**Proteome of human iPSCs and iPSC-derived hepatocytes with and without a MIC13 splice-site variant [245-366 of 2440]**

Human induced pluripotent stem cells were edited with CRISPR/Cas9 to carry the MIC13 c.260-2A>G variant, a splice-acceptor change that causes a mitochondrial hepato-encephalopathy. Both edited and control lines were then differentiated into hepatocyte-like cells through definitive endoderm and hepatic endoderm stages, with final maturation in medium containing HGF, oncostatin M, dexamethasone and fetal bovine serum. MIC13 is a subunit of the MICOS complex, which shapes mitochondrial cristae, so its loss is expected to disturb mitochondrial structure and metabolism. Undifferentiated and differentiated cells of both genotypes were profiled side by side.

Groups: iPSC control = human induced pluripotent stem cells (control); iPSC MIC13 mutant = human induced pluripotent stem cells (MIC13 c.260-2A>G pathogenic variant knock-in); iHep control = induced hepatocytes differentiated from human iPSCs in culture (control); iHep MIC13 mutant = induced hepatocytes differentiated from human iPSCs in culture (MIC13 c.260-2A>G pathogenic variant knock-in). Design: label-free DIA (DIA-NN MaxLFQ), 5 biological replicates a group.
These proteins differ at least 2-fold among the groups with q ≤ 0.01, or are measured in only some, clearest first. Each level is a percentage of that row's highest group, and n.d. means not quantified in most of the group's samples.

* FUT8 – Alpha-(1,6)-fucosyltransferase; iPSC control = 21, iPSC MIC13 mutant = 22, iHep control = 100, iHep MIC13 mutant = 98
* B4GALT4 – Beta-1,4-galactosyltransferase 4; iPSC control = 37, iPSC MIC13 mutant = 20, iHep control = 92, iHep MIC13 mutant = 100
* SNTB2 – Beta-2-syntrophin; iPSC control = 26, iPSC MIC13 mutant = 20, iHep control = 100, iHep MIC13 mutant = 71
* MSRB2 – Methionine-R-sulfoxide reductase B2, mitochondrial; iPSC control = 19, iPSC MIC13 mutant = 23, iHep control = 91, iHep MIC13 mutant = 100
* CMAS – N-acylneuraminate cytidylyltransferase; iPSC control = 19, iPSC MIC13 mutant = 23, iHep control = 92, iHep MIC13 mutant = 100
* ABCB10 – ATP-binding cassette sub-family B member 10, mitochondrial; iPSC control = 30, iPSC MIC13 mutant = 21, iHep control = 100, iHep MIC13 mutant = 82
* PSAT1 – Phosphoserine aminotransferase; iPSC control = 65, iPSC MIC13 mutant = 100, iHep control = 17, iHep MIC13 mutant = 21
* C11orf54 – Ester hydrolase C11orf54; iPSC control = 12, iPSC MIC13 mutant = 20, iHep control = 90, iHep MIC13 mutant = 100
* STX3 – Syntaxin-3; iPSC control = 20, iPSC MIC13 mutant = 21, iHep control = 100, iHep MIC13 mutant = 93
* GAMT – Guanidinoacetate N-methyltransferase; iPSC control = n.d., iPSC MIC13 mutant = 17, iHep control = 84, iHep MIC13 mutant = 100
* KRT18 – Keratin, type I cytoskeletal 18; iPSC control = 25, iPSC MIC13 mutant = 17, iHep control = 100, iHep MIC13 mutant = 85
* ABHD5 – 1-acylglycerol-3-phosphate O-acyltransferase ABHD5; iPSC control = n.d., iPSC MIC13 mutant = 16, iHep control = 100, iHep MIC13 mutant = 96
* ACP2 – Lysosomal acid phosphatase; iPSC control = 21, iPSC MIC13 mutant = 28, iHep control = 93, iHep MIC13 mutant = 100
* RRM1 – Ribonucleoside-diphosphate reductase large subunit; iPSC control = 70, iPSC MIC13 mutant = 100, iHep control = 21, iHep MIC13 mutant = 22
* PCYOX1 – Prenylcysteine oxidase 1; iPSC control = 27, iPSC MIC13 mutant = 22, iHep control = 90, iHep MIC13 mutant = 100
* P4HB – Protein disulfide-isomerase; iPSC control = 24, iPSC MIC13 mutant = 20, iHep control = 92, iHep MIC13 mutant = 100
* PPA2 – Inorganic pyrophosphatase 2, mitochondrial; iPSC control = 23, iPSC MIC13 mutant = 28, iHep control = 100, iHep MIC13 mutant = 97
* ETFDH – Electron transfer flavoprotein-ubiquinone oxidoreductase, mitochondrial; iPSC control = 19, iPSC MIC13 mutant = 23, iHep control = 87, iHep MIC13 mutant = 100
* PRXL2A – Peroxiredoxin-like 2A; iPSC control = 18, iPSC MIC13 mutant = 23, iHep control = 100, iHep MIC13 mutant = 94
* SV2A – Synaptic vesicle glycoprotein 2A; iPSC control = 100, iPSC MIC13 mutant = 93, iHep control = 19, iHep MIC13 mutant = 18
* L1TD1 – LINE-1 type transposase domain-containing protein 1; iPSC control = 100, iPSC MIC13 mutant = 93, iHep control = 11, iHep MIC13 mutant = n.d.
* MOV10 – Helicase MOV-10; iPSC control = 34, iPSC MIC13 mutant = 24, iHep control = 95, iHep MIC13 mutant = 100
* HPDL – 4-hydroxyphenylpyruvate dioxygenase-like protein; iPSC control = 64, iPSC MIC13 mutant = 14, iHep control = 100, iHep MIC13 mutant = n.d.
* TUBB4A – Tubulin beta-4A chain; iPSC control = 8, iPSC MIC13 mutant = 9, iHep control = 100, iHep MIC13 mutant = 34
* ZMYM2 – Zinc finger MYM-type protein 2; iPSC control = 100, iPSC MIC13 mutant = 94, iHep control = 23, iHep MIC13 mutant = 27
* CPD – Carboxypeptidase D; iPSC control = 25, iPSC MIC13 mutant = 23, iHep control = 92, iHep MIC13 mutant = 100
* UGP2 – UTP--glucose-1-phosphate uridylyltransferase; iPSC control = 71, iPSC MIC13 mutant = 100, iHep control = 27, iHep MIC13 mutant = 19
* SGPP1 – Sphingosine-1-phosphate phosphatase 1; iPSC control = 16, iPSC MIC13 mutant = 16, iHep control = 100, iHep MIC13 mutant = 84
* RIF1 – Telomere-associated protein RIF1; iPSC control = 100, iPSC MIC13 mutant = 98, iHep control = 17, iHep MIC13 mutant = 24
* RBM47 – RNA-binding protein 47; iPSC control = 25, iPSC MIC13 mutant = 27, iHep control = 100, iHep MIC13 mutant = 96
* BPHL – Serine hydrolase BPHL; iPSC control = 22, iPSC MIC13 mutant = 23, iHep control = 88, iHep MIC13 mutant = 100
* SCAMP2 – Secretory carrier-associated membrane protein 2; iPSC control = 24, iPSC MIC13 mutant = 21, iHep control = 100, iHep MIC13 mutant = 89
* ARG2 – Arginase-2, mitochondrial; iPSC control = 98, iPSC MIC13 mutant = 100, iHep control = 26, iHep MIC13 mutant = 16
* PAICS – Bifunctional phosphoribosylaminoimidazole carboxylase/phosphoribosylaminoimidazole succinocarboxamide synthetase; iPSC control = 69, iPSC MIC13 mutant = 100, iHep control = 19, iHep MIC13 mutant = 22
* MYOF – Myoferlin; iPSC control = 15, iPSC MIC13 mutant = 22, iHep control = 99, iHep MIC13 mutant = 100
* GORASP1 – Golgi reassembly-stacking protein 1; iPSC control = 24, iPSC MIC13 mutant = 17, iHep control = 100, iHep MIC13 mutant = 99
* ACOT7 – Cytosolic acyl coenzyme A thioester hydrolase; iPSC control = 80, iPSC MIC13 mutant = 100, iHep control = 24, iHep MIC13 mutant = 23
* GUK1 – Guanylate kinase; iPSC control = 22, iPSC MIC13 mutant = 21, iHep control = 98, iHep MIC13 mutant = 100
* ACSS3 – Acyl-CoA synthetase short-chain family member 3, mitochondrial; iPSC control = 20, iPSC MIC13 mutant = 18, iHep control = 97, iHep MIC13 mutant = 100
* CEBPZ – CCAAT/enhancer-binding protein zeta; iPSC control = 100, iPSC MIC13 mutant = 85, iHep control = 22, iHep MIC13 mutant = 20
* CYB5A – Cytochrome b5; iPSC control = 19, iPSC MIC13 mutant = 20, iHep control = 100, iHep MIC13 mutant = 78
* AMACR – Alpha-methylacyl-CoA racemase; iPSC control = n.d., iPSC MIC13 mutant = 13, iHep control = 100, iHep MIC13 mutant = 68
* SLC27A2 – Long-chain fatty acid transport protein 2; iPSC control = 20, iPSC MIC13 mutant = 18, iHep control = 100, iHep MIC13 mutant = 84
* RAP1A – Ras-related protein Rap-1A; iPSC control = 23, iPSC MIC13 mutant = 19, iHep control = 90, iHep MIC13 mutant = 100
* MAN1A2 – Mannosyl-oligosaccharide 1,2-alpha-mannosidase IB; iPSC control = 27, iPSC MIC13 mutant = 24, iHep control = 94, iHep MIC13 mutant = 100
* CDC42EP4 – Cdc42 effector protein 4; iPSC control = 21, iPSC MIC13 mutant = 25, iHep control = 88, iHep MIC13 mutant = 100
* NAXD – ATP-dependent (S)-NAD(P)H-hydrate dehydratase; iPSC control = 20, iPSC MIC13 mutant = 21, iHep control = 100, iHep MIC13 mutant = 92
* CYP2S1 – Cytochrome P450 2S1; iPSC control = 100, iPSC MIC13 mutant = 95, iHep control = 18, iHep MIC13 mutant = 18
* PSIP1 – PC4 and SFRS1-interacting protein; iPSC control = 81, iPSC MIC13 mutant = 100, iHep control = 17, iHep MIC13 mutant = 19
* SCD5 – Stearoyl-CoA desaturase 5; iPSC control = 9, iPSC MIC13 mutant = n.d., iHep control = 68, iHep MIC13 mutant = 100
* HMGCS2 – Hydroxymethylglutaryl-CoA synthase, mitochondrial; iPSC control = 18, iPSC MIC13 mutant = 10, iHep control = 79, iHep MIC13 mutant = 100
* BDH1 – D-beta-hydroxybutyrate dehydrogenase, mitochondrial; iPSC control = 22, iPSC MIC13 mutant = 13, iHep control = 92, iHep MIC13 mutant = 100
* STIM1 – Stromal interaction molecule 1; iPSC control = 23, iPSC MIC13 mutant = 22, iHep control = 100, iHep MIC13 mutant = 91
* CEP295 – Centrosomal protein of 295 kDa; iPSC control = n.d., iPSC MIC13 mutant = 10, iHep control = 86, iHep MIC13 mutant = 100
* ARMCX4 – Armadillo repeat-containing X-linked protein 4; iPSC control = 100, iPSC MIC13 mutant = 81, iHep control = 18, iHep MIC13 mutant = 16
* ABCC4 – ATP-binding cassette sub-family C member 4; iPSC control = 28, iPSC MIC13 mutant = 23, iHep control = 100, iHep MIC13 mutant = 85
* GEMIN4 – Gem-associated protein 4; iPSC control = 100, iPSC MIC13 mutant = 86, iHep control = 25, iHep MIC13 mutant = 23
* SLC2A3 – Solute carrier family 2, facilitated glucose transporter member 3; iPSC control = 20, iPSC MIC13 mutant = 23, iHep control = 81, iHep MIC13 mutant = 100
* SLC35B3 – Adenosine 3'-phospho 5'-phosphosulfate transporter 2; iPSC control = 19, iPSC MIC13 mutant = 15, iHep control = 100, iHep MIC13 mutant = 75
* CMPK1 – UMP-CMP kinase; iPSC control = 21, iPSC MIC13 mutant = 28, iHep control = 100, iHep MIC13 mutant = 93
* PYGB – Glycogen phosphorylase, brain form; iPSC control = 22, iPSC MIC13 mutant = 19, iHep control = 100, iHep MIC13 mutant = 55
* BCCIP – BRCA2 and CDKN1A-interacting protein; iPSC control = 94, iPSC MIC13 mutant = 100, iHep control = 23, iHep MIC13 mutant = 20
* FZD7 – Frizzled-7; iPSC control = 100, iPSC MIC13 mutant = 96, iHep control = 11, iHep MIC13 mutant = 25
* TAGLN – Transgelin; iPSC control = 30, iPSC MIC13 mutant = 19, iHep control = 100, iHep MIC13 mutant = 63
* TXNDC9 – Thioredoxin domain-containing protein 9; iPSC control = 100, iPSC MIC13 mutant = 98, iHep control = 22, iHep MIC13 mutant = 18
* HTATIP2 – Protein HTATIP2; iPSC control = 27, iPSC MIC13 mutant = 24, iHep control = 100, iHep MIC13 mutant = 77
* ATP7B – Copper-transporting ATPase 2; iPSC control = 12, iPSC MIC13 mutant = n.d., iHep control = 96, iHep MIC13 mutant = 100
* TACSTD2 – Tumor-associated calcium signal transducer 2; iPSC control = 18, iPSC MIC13 mutant = 14, iHep control = 100, iHep MIC13 mutant = 64
* IMPDH1 – Inosine-5'-monophosphate dehydrogenase 1; iPSC control = 97, iPSC MIC13 mutant = 100, iHep control = 12, iHep MIC13 mutant = 20
* H3C1/H3-3A/H3-4/… – Histone H3.1; iPSC control = 70, iPSC MIC13 mutant = 100, iHep control = 24, iHep MIC13 mutant = 26
* F11R – Junctional adhesion molecule A; iPSC control = 26, iPSC MIC13 mutant = 21, iHep control = 100, iHep MIC13 mutant = 97
* ANLN – Anillin; iPSC control = 100, iPSC MIC13 mutant = 89, iHep control = n.d., iHep MIC13 mutant = 11
* CKMT1A – Creatine kinase U-type, mitochondrial; iPSC control = 100, iPSC MIC13 mutant = 99, iHep control = 17, iHep MIC13 mutant = n.d.
* SRSF6 – Serine/arginine-rich splicing factor 6; iPSC control = 100, iPSC MIC13 mutant = 97, iHep control = 26, iHep MIC13 mutant = 34
* DLG1 – Disks large homolog 1; iPSC control = 26, iPSC MIC13 mutant = 23, iHep control = 89, iHep MIC13 mutant = 100
* GEMIN5 – Gem-associated protein 5; iPSC control = 100, iPSC MIC13 mutant = 97, iHep control = 25, iHep MIC13 mutant = 22
* PDCD2L – Programmed cell death protein 2-like; iPSC control = 93, iPSC MIC13 mutant = 100, iHep control = 21, iHep MIC13 mutant = 20
* ACO2 – Aconitate hydratase, mitochondrial; iPSC control = 30, iPSC MIC13 mutant = 25, iHep control = 100, iHep MIC13 mutant = 96
* TRAM1 – Translocating chain-associated membrane protein 1; iPSC control = 27, iPSC MIC13 mutant = 21, iHep control = 100, iHep MIC13 mutant = 84
* CKAP4 – Cytoskeleton-associated protein 4; iPSC control = 28, iPSC MIC13 mutant = 25, iHep control = 99, iHep MIC13 mutant = 100
* RAB4B – Ras-related protein Rab-4B; iPSC control = 16, iPSC MIC13 mutant = 24, iHep control = 100, iHep MIC13 mutant = 80
* HPRT1 – Hypoxanthine-guanine phosphoribosyltransferase; iPSC control = 71, iPSC MIC13 mutant = 100, iHep control = 20, iHep MIC13 mutant = 24
* CIB1 – Calcium and integrin-binding protein 1; iPSC control = 25, iPSC MIC13 mutant = 19, iHep control = 84, iHep MIC13 mutant = 100
* POLR1E – DNA-directed RNA polymerase I subunit RPA49; iPSC control = 100, iPSC MIC13 mutant = 76, iHep control = 20, iHep MIC13 mutant = 21
* MTHFD1 – C-1-tetrahydrofolate synthase, cytoplasmic; iPSC control = 91, iPSC MIC13 mutant = 100, iHep control = 23, iHep MIC13 mutant = 21
* RBIS – Ribosomal biogenesis factor; iPSC control = 100, iPSC MIC13 mutant = 69, iHep control = 19, iHep MIC13 mutant = 13
* FZD5 – Frizzled-5; iPSC control = 36, iPSC MIC13 mutant = 15, iHep control = 100, iHep MIC13 mutant = 50
* MTA3 – Metastasis-associated protein MTA3; iPSC control = 100, iPSC MIC13 mutant = 89, iHep control = 19, iHep MIC13 mutant = 23
* UBE2O – (E3-independent) E2 ubiquitin-conjugating enzyme; iPSC control = 88, iPSC MIC13 mutant = 100, iHep control = 26, iHep MIC13 mutant = 24
* MAVS – Mitochondrial antiviral-signaling protein; iPSC control = 22, iPSC MIC13 mutant = 25, iHep control = 100, iHep MIC13 mutant = 95
* HP1BP3 – Heterochromatin protein 1-binding protein 3; iPSC control = 24, iPSC MIC13 mutant = 25, iHep control = 91, iHep MIC13 mutant = 100
* RCN3 – Reticulocalbin-3; iPSC control = 41, iPSC MIC13 mutant = 19, iHep control = 100, iHep MIC13 mutant = 41
* PYGL – Glycogen phosphorylase, liver form; iPSC control = 22, iPSC MIC13 mutant = 21, iHep control = 100, iHep MIC13 mutant = 75
* ARSA – Arylsulfatase A; iPSC control = 15, iPSC MIC13 mutant = 28, iHep control = 78, iHep MIC13 mutant = 100
* CLN6 – Ceroid-lipofuscinosis neuronal protein 6; iPSC control = 100, iPSC MIC13 mutant = 58, iHep control = 16, iHep MIC13 mutant = 17
* SORL1 – Sortilin-related receptor; iPSC control = 100, iPSC MIC13 mutant = 80, iHep control = n.d., iHep MIC13 mutant = 17
* GTF2I – General transcription factor II-I; iPSC control = 89, iPSC MIC13 mutant = 100, iHep control = 24, iHep MIC13 mutant = 29
* SALL4 – Sal-like protein 4; iPSC control = 97, iPSC MIC13 mutant = 100, iHep control = 21, iHep MIC13 mutant = 23
* ERICH1 – Glutamate-rich protein 1; iPSC control = 100, iPSC MIC13 mutant = 82, iHep control = 22, iHep MIC13 mutant = 18
* STMN1 – Stathmin; iPSC control = 63, iPSC MIC13 mutant = 100, iHep control = 19, iHep MIC13 mutant = 25
* TMT1B – Thiol S-methyltransferase TMT1B; iPSC control = 21, iPSC MIC13 mutant = 25, iHep control = 54, iHep MIC13 mutant = 100
* ZNF90 – Zinc finger protein 90; iPSC control = 100, iPSC MIC13 mutant = 64, iHep control = 16, iHep MIC13 mutant = 20
* S100A4 – Protein S100-A4; iPSC control = 15, iPSC MIC13 mutant = 26, iHep control = 100, iHep MIC13 mutant = 68
* PCDH1 – Protocadherin-1; iPSC control = 83, iPSC MIC13 mutant = 100, iHep control = 22, iHep MIC13 mutant = 18
* KRT7 – Keratin, type II cytoskeletal 7; iPSC control = 18, iPSC MIC13 mutant = 22, iHep control = 100, iHep MIC13 mutant = 79
* NPC2 – NPC intracellular cholesterol transporter 2; iPSC control = 21, iPSC MIC13 mutant = 22, iHep control = 100, iHep MIC13 mutant = 95
* CBS – Cystathionine beta-synthase; iPSC control = 69, iPSC MIC13 mutant = 100, iHep control = 39, iHep MIC13 mutant = 17
* HEATR1 – HEAT repeat-containing protein 1; iPSC control = 100, iPSC MIC13 mutant = 68, iHep control = 18, iHep MIC13 mutant = 18
* TOLLIP – Toll-interacting protein; iPSC control = 28, iPSC MIC13 mutant = 29, iHep control = 100, iHep MIC13 mutant = 98
* CORO1C – Coronin-1C; iPSC control = 31, iPSC MIC13 mutant = 28, iHep control = 90, iHep MIC13 mutant = 100
* ARFGAP3 – ADP-ribosylation factor GTPase-activating protein 3; iPSC control = 21, iPSC MIC13 mutant = 20, iHep control = 100, iHep MIC13 mutant = 85
* FARP1 – FERM, ARHGEF and pleckstrin domain-containing protein 1; iPSC control = 28, iPSC MIC13 mutant = 24, iHep control = 78, iHep MIC13 mutant = 100
* ZNF205 – Transcriptional repressor RHIT; iPSC control = 95, iPSC MIC13 mutant = 100, iHep control = n.d., iHep MIC13 mutant = 13
* SLC5A6 – Sodium-dependent multivitamin transporter; iPSC control = 100, iPSC MIC13 mutant = 69, iHep control = 24, iHep MIC13 mutant = 22
* SPATA20 – Spermatogenesis-associated protein 20; iPSC control = 19, iPSC MIC13 mutant = 26, iHep control = 84, iHep MIC13 mutant = 100
* GPC4 – Glypican-4; iPSC control = 100, iPSC MIC13 mutant = 69, iHep control = 18, iHep MIC13 mutant = 20
* ZNF3 – Zinc finger protein 3; iPSC control = 100, iPSC MIC13 mutant = 90, iHep control = 18, iHep MIC13 mutant = 23
* MYO1C – Unconventional myosin-Ic; iPSC control = 24, iPSC MIC13 mutant = n.d., iHep control = 87, iHep MIC13 mutant = 100
* CDKN2AIPNL – CDKN2AIP N-terminal-like protein; iPSC control = 100, iPSC MIC13 mutant = 97, iHep control = 16, iHep MIC13 mutant = 23
* PECR – Peroxisomal trans-2-enoyl-CoA reductase; iPSC control = 20, iPSC MIC13 mutant = 18, iHep control = 100, iHep MIC13 mutant = 85
* PLOD1 – Procollagen-lysine,2-oxoglutarate 5-dioxygenase 1; iPSC control = 26, iPSC MIC13 mutant = 29, iHep control = 90, iHep MIC13 mutant = 100
* CD59 – CD59 glycoprotein; iPSC control = 22, iPSC MIC13 mutant = 19, iHep control = 76, iHep MIC13 mutant = 100